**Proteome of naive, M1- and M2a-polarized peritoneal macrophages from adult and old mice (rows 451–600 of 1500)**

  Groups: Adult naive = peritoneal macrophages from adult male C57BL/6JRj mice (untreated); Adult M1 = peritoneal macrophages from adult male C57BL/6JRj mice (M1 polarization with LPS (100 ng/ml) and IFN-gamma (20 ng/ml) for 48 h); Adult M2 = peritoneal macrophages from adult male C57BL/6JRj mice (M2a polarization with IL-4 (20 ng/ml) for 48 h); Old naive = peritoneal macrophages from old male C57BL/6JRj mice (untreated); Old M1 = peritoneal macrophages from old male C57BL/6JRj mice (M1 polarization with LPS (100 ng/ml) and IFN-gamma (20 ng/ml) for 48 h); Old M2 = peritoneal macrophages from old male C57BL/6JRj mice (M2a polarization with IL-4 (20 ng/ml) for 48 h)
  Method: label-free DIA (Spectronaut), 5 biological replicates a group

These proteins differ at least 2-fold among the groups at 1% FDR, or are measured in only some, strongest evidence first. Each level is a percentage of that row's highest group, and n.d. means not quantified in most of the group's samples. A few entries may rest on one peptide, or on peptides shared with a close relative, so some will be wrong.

Atp2a3 [Q64518]: Adult naive = 68, Adult M1 = 53, Adult M2 = 42, Old naive = 100, Old M1 = 52, Old M2 = 39; Cnp [P16330]: Adult naive = 68, Adult M1 = 43, Adult M2 = 41, Old naive = 100, Old M1 = 55, Old M2 = 41; Oxct1 [Q9D0K2]: Adult naive = 47, Adult M1 = 37, Adult M2 = 82, Old naive = 55, Old M1 = 51, Old M2 = 100; Nlrp3 [Q8R4B8]: Adult naive = 37, Adult M1 = 100, Adult M2 = 35, Old naive = n.d., Old M1 = 95, Old M2 = 16; Sash3 [Q8K352]: Adult naive = 100, Adult M1 = 40, Adult M2 = 98, Old naive = 72, Old M1 = 42, Old M2 = 78; Aco1 [P28271]: Adult naive = 100, Adult M1 = 55, Adult M2 = 84, Old naive = 88, Old M1 = 38, Old M2 = 95; Nploc4 [P60670]: Adult naive = 48, Adult M1 = 100, Adult M2 = 60, Old naive = 40, Old M1 = 74, Old M2 = 57; Rras2 [P62071]: Adult naive = 100, Adult M1 = 26, Adult M2 = 62, Old naive = 68, Old M1 = 39, Old M2 = 89; Parg [O88622]: Adult naive = 72, Adult M1 = 32, Adult M2 = 48, Old naive = 100, Old M1 = 58, Old M2 = 77; Tubb4a [Q9D6F9]: Adult naive = 100, Adult M1 = 10, Adult M2 = 78, Old naive = 19, Old M1 = 56, Old M2 = 52; Rap1gap2 [Q5SVL6]: Adult naive = 83, Adult M1 = 100, Adult M2 = 34, Old naive = 87, Old M1 = 72, Old M2 = 36.
Pmfbp1 [Q9WVQ0]: Adult naive = 48, Adult M1 = 100, Adult M2 = 71, Old naive = 40, Old M1 = 85, Old M2 = 58; Hspa5 [P20029]: Adult naive = 44, Adult M1 = 92, Adult M2 = 100, Old naive = 44, Old M1 = 59, Old M2 = 80; Vdac1 [Q60932]: Adult naive = 41, Adult M1 = 100, Adult M2 = 71, Old naive = 67, Old M1 = 85, Old M2 = 74; St3gal4 [Q91Y74]: Adult naive = 35, Adult M1 = n.d., Adult M2 = 100, Old naive = 39, Old M1 = 36, Old M2 = 91; Sf3b5 [Q923D4]: Adult naive = 77, Adult M1 = 100, Adult M2 = 21, Old naive = 45, Old M1 = 70, Old M2 = 23; Lman1 [Q9D0F3]: Adult naive = 58, Adult M1 = 100, Adult M2 = 94, Old naive = 39, Old M1 = 77, Old M2 = 80; Mrpl46 [Q9EQI8]: Adult naive = 93, Adult M1 = 100, Adult M2 = 43, Old naive = 92, Old M1 = 16, Old M2 = 48; Spryd7 [Q3TFQ1]: Adult naive = 49, Adult M1 = 100, Adult M2 = 58, Old naive = 43, Old M1 = 99, Old M2 = 61; Ndufa12 [Q7TMF3]: Adult naive = 87, Adult M1 = 74, Adult M2 = 58, Old naive = 100, Old M1 = 24, Old M2 = 70; Twf1 [Q91YR1]: Adult naive = 43, Adult M1 = 95, Adult M2 = 62, Old naive = 42, Old M1 = 100, Old M2 = 73; Pdia4 [P08003]: Adult naive = 58, Adult M1 = 53, Adult M2 = 100, Old naive = 55, Old M1 = 41, Old M2 = 89.
Mmp12 [P34960]: Adult naive = 41, Adult M1 = 35, Adult M2 = 43, Old naive = 33, Old M1 = 23, Old M2 = 100; Rpl4 [Q9D8E6]: Adult naive = 100, Adult M1 = 38, Adult M2 = 58, Old naive = 64, Old M1 = 46, Old M2 = 76; Acsf2 [Q8VCW8]: Adult naive = 69, Adult M1 = 32, Adult M2 = 56, Old naive = 100, Old M1 = 36, Old M2 = 53; Praf2 [Q9JIG8]: Adult naive = 51, Adult M1 = 100, Adult M2 = 73, Old naive = 40, Old M1 = 93, Old M2 = 63; Tomm22 [Q9CPQ3]: Adult naive = 100, Adult M1 = 27, Adult M2 = 51, Old naive = 68, Old M1 = 30, Old M2 = 65; Calr [P14211]: Adult naive = 58, Adult M1 = 100, Adult M2 = 53, Old naive = 33, Old M1 = 50, Old M2 = 49; Actn1 [Q7TPR4]: Adult naive = 39, Adult M1 = 45, Adult M2 = 70, Old naive = 39, Old M1 = 40, Old M2 = 100; Timm8b [P62077]: Adult naive = 100, Adult M1 = 39, Adult M2 = 47, Old naive = 86, Old M1 = 36, Old M2 = 52; Gstt2 [Q61133]: Adult naive = 49, Adult M1 = 25, Adult M2 = 40, Old naive = 100, Old M1 = 45, Old M2 = 41; Tep1 [P97499]: Adult naive = 38, Adult M1 = n.d., Adult M2 = 97, Old naive = 45, Old M1 = 77, Old M2 = 100; Stambp [Q9CQ26]: Adult naive = 56, Adult M1 = 60, Adult M2 = 91, Old naive = 28, Old M1 = 100, Old M2 = 66.
Nos1ap [Q9D3A8]: Adult naive = n.d., Adult M1 = 100, Adult M2 = 28, Old naive = n.d., Old M1 = 29, Old M2 = 28; Vnn1 [Q9Z0K8]: Adult naive = 100, Adult M1 = 34, Adult M2 = 29, Old naive = 40, Old M1 = 25, Old M2 = 12; Dr1 [Q91WV0]: Adult naive = 41, Adult M1 = 37, Adult M2 = 24, Old naive = 100, Old M1 = 43, Old M2 = 40; Znf207 [Q9JMD0]: Adult naive = 100, Adult M1 = 71, Adult M2 = 30, Old naive = 55, Old M1 = 38, Old M2 = 52; Git1 [Q68FF6]: Adult naive = 30, Adult M1 = 100, Adult M2 = 60, Old naive = 34, Old M1 = 79, Old M2 = 63; Phldb1 [Q6PDH0]: Adult naive = 100, Adult M1 = n.d., Adult M2 = 32, Old naive = n.d., Old M1 = 24, Old M2 = 57; Itga5 [P11688]: Adult naive = 38, Adult M1 = 92, Adult M2 = 81, Old naive = 25, Old M1 = 100, Old M2 = 78; Lrpprc [Q6PB66]: Adult naive = 67, Adult M1 = 48, Adult M2 = 97, Old naive = 76, Old M1 = 53, Old M2 = 100; Ptgis [O35074]: Adult naive = 100, Adult M1 = 60, Adult M2 = 64, Old naive = 46, Old M1 = 29, Old M2 = 48; Os9 [Q8K2C7]: Adult naive = 35, Adult M1 = 83, Adult M2 = 100, Old naive = 37, Old M1 = 65, Old M2 = 77; Mitf [Q08874]: Adult naive = 39, Adult M1 = 13, Adult M2 = 100, Old naive = n.d., Old M1 = 69, Old M2 = 70.
Grm7 [Q68ED2]: Adult naive = 54, Adult M1 = 100, Adult M2 = 73, Old naive = 44, Old M1 = 96, Old M2 = 78; Herpud1 [Q9JJK5]: Adult naive = 40, Adult M1 = n.d., Adult M2 = 30, Old naive = 100, Old M1 = n.d., Old M2 = 57; Smyd5 [Q3TYX3]: Adult naive = 100, Adult M1 = 25, Adult M2 = 60, Old naive = 73, Old M1 = 31, Old M2 = 63; Eno1 [P17182]: Adult naive = 34, Adult M1 = 100, Adult M2 = 29, Old naive = 34, Old M1 = 61, Old M2 = 20; Lbh [Q9CX60]: Adult naive = 40, Adult M1 = n.d., Adult M2 = n.d., Old naive = 100, Old M1 = 27, Old M2 = 33; Fas [P25446]: Adult naive = 32, Adult M1 = 88, Adult M2 = 32, Old naive = 40, Old M1 = 100, Old M2 = 45; Sub1 [P11031]: Adult naive = 52, Adult M1 = 100, Adult M2 = 32, Old naive = 78, Old M1 = 47, Old M2 = 37; H3c2 [P84228]: Adult naive = 28, Adult M1 = 100, Adult M2 = 50, Old naive = 62, Old M1 = 79, Old M2 = 45; Itgax [Q9QXH4]: Adult naive = 19, Adult M1 = 31, Adult M2 = 86, Old naive = 55, Old M1 = 29, Old M2 = 100; Parn [Q8VDG3]: Adult naive = 71, Adult M1 = 35, Adult M2 = 77, Old naive = 100, Old M1 = 41, Old M2 = 67; Ptgs1 [P22437]: Adult naive = 100, Adult M1 = 59, Adult M2 = 44, Old naive = 40, Old M1 = 44, Old M2 = 40.
Ptpn2 [Q06180]: Adult naive = 61, Adult M1 = 33, Adult M2 = 100, Old naive = 38, Old M1 = 67, Old M2 = 79; Hmgb3 [O54879]: Adult naive = 12, Adult M1 = n.d., Adult M2 = 100, Old naive = 12, Old M1 = 44, Old M2 = 17; Sfr1 [Q8BP27]: Adult naive = 100, Adult M1 = 39, Adult M2 = 31, Old naive = 75, Old M1 = 35, Old M2 = 45; Cox6a1 [P43024]: Adult naive = 59, Adult M1 = 31, Adult M2 = 62, Old naive = 100, Old M1 = 20, Old M2 = 58; Heatr3 [Q8BQM4]: Adult naive = 11, Adult M1 = 100, Adult M2 = 19, Old naive = 13, Old M1 = 12, Old M2 = 22; Impdh1 [P50096]: Adult naive = 42, Adult M1 = 94, Adult M2 = 60, Old naive = 49, Old M1 = 100, Old M2 = 60; Ndrg1 [Q62433]: Adult naive = 23, Adult M1 = 73, Adult M2 = 35, Old naive = 21, Old M1 = 100, Old M2 = 40; Casp4 [P70343]: Adult naive = 11, Adult M1 = 15, Adult M2 = 27, Old naive = 39, Old M1 = 28, Old M2 = 100; Pebp1 [P70296]: Adult naive = 100, Adult M1 = 46, Adult M2 = 41, Old naive = 100, Old M1 = 51, Old M2 = 44; Cpa3 [P15089]: Adult naive = 35, Adult M1 = 51, Adult M2 = 37, Old naive = 15, Old M1 = 100, Old M2 = 21; Plod1 [Q9R0E2]: Adult naive = 32, Adult M1 = 100, Adult M2 = 59, Old naive = 29, Old M1 = 52, Old M2 = 46.
Alad [P10518]: Adult naive = 100, Adult M1 = 29, Adult M2 = 63, Old naive = 94, Old M1 = 41, Old M2 = 52; Slc25a22 [Q9D6M3]: Adult naive = 40, Adult M1 = 100, Adult M2 = 83, Old naive = 34, Old M1 = 66, Old M2 = 73; Poglut2 [Q9JHP7]: Adult naive = 17, Adult M1 = n.d., Adult M2 = 39, Old naive = 21, Old M1 = 100, Old M2 = 29; Nherf1 [P70441]: Adult naive = 62, Adult M1 = 100, Adult M2 = 40, Old naive = 44, Old M1 = 72, Old M2 = 43; Bag1 [Q60739]: Adult naive = 70, Adult M1 = 43, Adult M2 = 100, Old naive = 98, Old M1 = 62, Old M2 = 87; Slirp [Q9D8T7]: Adult naive = 100, Adult M1 = 39, Adult M2 = 72, Old naive = 65, Old M1 = 19, Old M2 = 82; Asrgl1 [Q8C0M9]: Adult naive = 71, Adult M1 = 19, Adult M2 = 43, Old naive = 100, Old M1 = 69, Old M2 = 47; Isca1 [Q9D924]: Adult naive = n.d., Adult M1 = 100, Adult M2 = 31, Old naive = 38, Old M1 = 66, Old M2 = 32; Nt5c [Q9JM14]: Adult naive = 67, Adult M1 = 67, Adult M2 = 51, Old naive = 100, Old M1 = 42, Old M2 = 51; Prps2 [Q9CS42]: Adult naive = 49, Adult M1 = 39, Adult M2 = 42, Old naive = 100, Old M1 = 33, Old M2 = 37; Cd74 [P04441]: Adult naive = 40, Adult M1 = 36, Adult M2 = 71, Old naive = 95, Old M1 = 37, Old M2 = 100.
Drap1 [Q9D6N5]: Adult naive = 37, Adult M1 = 100, Adult M2 = 26, Old naive = 49, Old M1 = 45, Old M2 = 32; Eif1a/Eif1ax [Q60872]: Adult naive = 23, Adult M1 = 100, Adult M2 = 58, Old naive = 23, Old M1 = 42, Old M2 = 67; Nde1/Ndel1 [Q9CZA6]: Adult naive = 48, Adult M1 = 71, Adult M2 = 92, Old naive = 27, Old M1 = 99, Old M2 = 100; Kif3b [Q61771]: Adult naive = 28, Adult M1 = 39, Adult M2 = 21, Old naive = 35, Old M1 = 100, Old M2 = 48; Elmo2 [Q8BHL5]: Adult naive = 69, Adult M1 = 37, Adult M2 = 76, Old naive = 63, Old M1 = 64, Old M2 = 100; Kpna4 [O35343]: Adult naive = 44, Adult M1 = 100, Adult M2 = 92, Old naive = 48, Old M1 = 92, Old M2 = 88; Acyp2 [P56375]: Adult naive = 41, Adult M1 = 66, Adult M2 = 90, Old naive = 41, Old M1 = 100, Old M2 = 72; Pf4 [Q9Z126]: Adult naive = 45, Adult M1 = 100, Adult M2 = 35, Old naive = 24, Old M1 = 40, Old M2 = 39; Pik3cd [O35904]: Adult naive = 100, Adult M1 = 28, Adult M2 = 27, Old naive = 54, Old M1 = 38, Old M2 = 31; Slc48a1 [Q9D8M3]: Adult naive = 41, Adult M1 = 81, Adult M2 = 41, Old naive = 33, Old M1 = 100, Old M2 = 50; Rdh11 [Q9QYF1]: Adult naive = 37, Adult M1 = 100, Adult M2 = 63, Old naive = 55, Old M1 = 92, Old M2 = 58.
Map2k1 [P31938]: Adult naive = 37, Adult M1 = 100, Adult M2 = 53, Old naive = 44, Old M1 = 78, Old M2 = 48; Cd84 [Q18PI6]: Adult naive = 95, Adult M1 = 41, Adult M2 = 100, Old naive = 71, Old M1 = 51, Old M2 = 98; Pfkfb4 [Q6DTY7]: Adult naive = 25, Adult M1 = n.d., Adult M2 = 100, Old naive = 57, Old M1 = 30, Old M2 = 99; Sting1 [Q3TBT3]: Adult naive = 30, Adult M1 = 100, Adult M2 = 63, Old naive = 64, Old M1 = 38, Old M2 = 44; Gga2 [Q6P5E6]: Adult naive = 73, Adult M1 = n.d., Adult M2 = 63, Old naive = 100, Old M1 = 20, Old M2 = 69; Dcp1a [Q91YD3]: Adult naive = 27, Adult M1 = 17, Adult M2 = 100, Old naive = 31, Old M1 = 84, Old M2 = 30; Mycbp [Q9EQS3]: Adult naive = 55, Adult M1 = 100, Adult M2 = 30, Old naive = 65, Old M1 = 46, Old M2 = 33; Wdr18 [Q4VBE8]: Adult naive = 90, Adult M1 = 39, Adult M2 = 100, Old naive = 74, Old M1 = 42, Old M2 = 69; Tyw1 [Q8BJM7]: Adult naive = 84, Adult M1 = n.d., Adult M2 = 76, Old naive = 100, Old M1 = 33, Old M2 = 97; Park7 [Q99LX0]: Adult naive = 100, Adult M1 = 46, Adult M2 = 37, Old naive = 81, Old M1 = 41, Old M2 = 37; Fus [P56959]: Adult naive = 100, Adult M1 = 99, Adult M2 = 38, Old naive = 41, Old M1 = 60, Old M2 = 38.
Myef2 [Q8C854]: Adult naive = 100, Adult M1 = 28, Adult M2 = 58, Old naive = 91, Old M1 = 49, Old M2 = 51; Atox1 [O08997]: Adult naive = 100, Adult M1 = 38, Adult M2 = 89, Old naive = 48, Old M1 = 57, Old M2 = 80; Dpm3 [Q9D1Q4]: Adult naive = 71, Adult M1 = 41, Adult M2 = 47, Old naive = 100, Old M1 = 54, Old M2 = 65; Gde1 [Q9JL56]: Adult naive = 31, Adult M1 = 100, Adult M2 = 42, Old naive = 37, Old M1 = 78, Old M2 = 41; Ipo11 [Q8K2V6]: Adult naive = 64, Adult M1 = 26, Adult M2 = 61, Old naive = 71, Old M1 = 60, Old M2 = 100; Arhgdib [Q61599]: Adult naive = 100, Adult M1 = 19, Adult M2 = 27, Old naive = 16, Old M1 = 27, Old M2 = 16; Rpl27 [P61358]: Adult naive = 100, Adult M1 = 33, Adult M2 = 28, Old naive = 38, Old M1 = 41, Old M2 = 30; Gk [Q64516]: Adult naive = 48, Adult M1 = 85, Adult M2 = 63, Old naive = 38, Old M1 = 100, Old M2 = 61; Ifitm3 [Q9CQW9]: Adult naive = 45, Adult M1 = 86, Adult M2 = 41, Old naive = 36, Old M1 = 100, Old M2 = 33; Pmvk [Q9D1G2]: Adult naive = 45, Adult M1 = n.d., Adult M2 = 83, Old naive = 33, Old M1 = n.d., Old M2 = 100; Ranbp10 [Q6VN19]: Adult naive = 39, Adult M1 = 100, Adult M2 = 84, Old naive = 43, Old M1 = 92, Old M2 = 71.
Pstpip2 [Q99M15]: Adult naive = 100, Adult M1 = 59, Adult M2 = 27, Old naive = 76, Old M1 = 67, Old M2 = 39; Cmklr1 [P97468]: Adult naive = 100, Adult M1 = 31, Adult M2 = 85, Old naive = 42, Old M1 = 45, Old M2 = 72; Irf4 [Q64287]: Adult naive = 37, Adult M1 = n.d., Adult M2 = 97, Old naive = 53, Old M1 = 52, Old M2 = 100; Snrpg [P62309]: Adult naive = 100, Adult M1 = 69, Adult M2 = 16, Old naive = 86, Old M1 = 34, Old M2 = 60; Dohh [Q99LN9]: Adult naive = 80, Adult M1 = 37, Adult M2 = 99, Old naive = 75, Old M1 = 69, Old M2 = 100; Ccdc62 [E9PVD1]: Adult naive = 20, Adult M1 = 64, Adult M2 = 29, Old naive = 37, Old M1 = 100, Old M2 = 24; Aldoa [P05064]: Adult naive = 65, Adult M1 = 100, Adult M2 = 41, Old naive = 54, Old M1 = 92, Old M2 = 33; Nlrx1 [Q3TL44]: Adult naive = 100, Adult M1 = 32, Adult M2 = 63, Old naive = 93, Old M1 = 68, Old M2 = 92; Tubgcp2 [Q921G8]: Adult naive = 73, Adult M1 = 37, Adult M2 = 97, Old naive = 76, Old M1 = 49, Old M2 = 100; Lmf1 [Q3U3R4]: Adult naive = 62, Adult M1 = 29, Adult M2 = 100, Old naive = 53, Old M1 = 77, Old M2 = 98; Ncald [Q91X97]: Adult naive = 59, Adult M1 = 25, Adult M2 = 73, Old naive = 57, Old M1 = 64, Old M2 = 100.
Stx4 [P70452]: Adult naive = 72, Adult M1 = 100, Adult M2 = 94, Old naive = 41, Old M1 = 79, Old M2 = 65; Pla2g7 [Q60963]: Adult naive = 100, Adult M1 = 50, Adult M2 = 43, Old naive = 23, Old M1 = 63, Old M2 = 40; Mt2 [P02798]: Adult naive = n.d., Adult M1 = 23, Adult M2 = n.d., Old naive = n.d., Old M1 = 100, Old M2 = n.d.; Gbp3 [Q61107]: Adult naive = 40, Adult M1 = 100, Adult M2 = 47, Old naive = 51, Old M1 = 89, Old M2 = 44; Cd151 [O35566]: Adult naive = 68, Adult M1 = 50, Adult M2 = 83, Old naive = 32, Old M1 = 52, Old M2 = 100; Lsp1 [P19973]: Adult naive = 100, Adult M1 = 48, Adult M2 = 30, Old naive = 93, Old M1 = 51, Old M2 = 36; Sec61b [Q9CQS8]: Adult naive = 100, Adult M1 = 31, Adult M2 = 57, Old naive = 71, Old M1 = 30, Old M2 = 70; Ptges3 [Q9R0Q7]: Adult naive = 100, Adult M1 = 43, Adult M2 = 40, Old naive = 56, Old M1 = 47, Old M2 = 58; Osbpl1a [Q91XL9]: Adult naive = 54, Adult M1 = n.d., Adult M2 = 100, Old naive = 23, Old M1 = 23, Old M2 = 55; Mcemp1 [Q9D8U6]: Adult naive = 100, Adult M1 = 47, Adult M2 = 65, Old naive = 68, Old M1 = 46, Old M2 = 38; Fam241a [Q9CZL2]: Adult naive = 21, Adult M1 = 75, Adult M2 = 100, Old naive = 30, Old M1 = 67, Old M2 = 24.
Adgre4 [Q91ZE5]: Adult naive = 100, Adult M1 = n.d., Adult M2 = 20, Old naive = 60, Old M1 = n.d., Old M2 = 17; Gadd45gip1 [Q9CR59]: Adult naive = 70, Adult M1 = n.d., Adult M2 = 98, Old naive = 100, Old M1 = 35, Old M2 = 92; Phaf1 [Q922R1]: Adult naive = 26, Adult M1 = n.d., Adult M2 = n.d., Old naive = n.d., Old M1 = n.d., Old M2 = 100; Polr2d [Q9D7M8]: Adult naive = 32, Adult M1 = 100, Adult M2 = 60, Old naive = 47, Old M1 = 50, Old M2 = 43; Tmed3 [Q78IS1]: Adult naive = 28, Adult M1 = 100, Adult M2 = 77, Old naive = 45, Old M1 = 59, Old M2 = 48; Stpg2 [Q8C8J0]: Adult naive = 39, Adult M1 = 50, Adult M2 = 100, Old naive = 29, Old M1 = 65, Old M2 = 74; Dapp1 [Q9QXT1]: Adult naive = 73, Adult M1 = n.d., Adult M2 = 18, Old naive = 100, Old M1 = 15, Old M2 = 17; Tlr4 [Q9QUK6]: Adult naive = 22, Adult M1 = n.d., Adult M2 = 75, Old naive = 54, Old M1 = 48, Old M2 = 100; Igf1 [P05017]: Adult naive = 22, Adult M1 = 100, Adult M2 = 53, Old naive = 70, Old M1 = 91, Old M2 = 55; Il18bp [Q9Z0M9]: Adult naive = n.d., Adult M1 = 31, Adult M2 = 29, Old naive = n.d., Old M1 = 100, Old M2 = n.d.; Decr1 [Q9CQ62]: Adult naive = 100, Adult M1 = 59, Adult M2 = 28, Old naive = 71, Old M1 = 53, Old M2 = 47.
Poll [Q9QXE2]: Adult naive = 61, Adult M1 = 64, Adult M2 = 100, Old naive = 27, Old M1 = 84, Old M2 = 77; Camk2d [Q6PHZ2]: Adult naive = 53, Adult M1 = 47, Adult M2 = 49, Old naive = 100, Old M1 = 59, Old M2 = 44; Cd99 [Q8VCN6]: Adult naive = 100, Adult M1 = 26, Adult M2 = 45, Old naive = 23, Old M1 = 33, Old M2 = 23; Tkfc [Q8VC30]: Adult naive = n.d., Adult M1 = n.d., Adult M2 = 55, Old naive = 29, Old M1 = 48, Old M2 = 100; Fhip2a [Q8CDM8]: Adult naive = 35, Adult M1 = 100, Adult M2 = 39, Old naive = 42, Old M1 = 56, Old M2 = 42; Rpl22 [P67984]: Adult naive = 28, Adult M1 = 100, Adult M2 = 37, Old naive = 24, Old M1 = 46, Old M2 = 43; Rpl23 [P62830]: Adult naive = 100, Adult M1 = 32, Adult M2 = 79, Old naive = 69, Old M1 = 59, Old M2 = 87.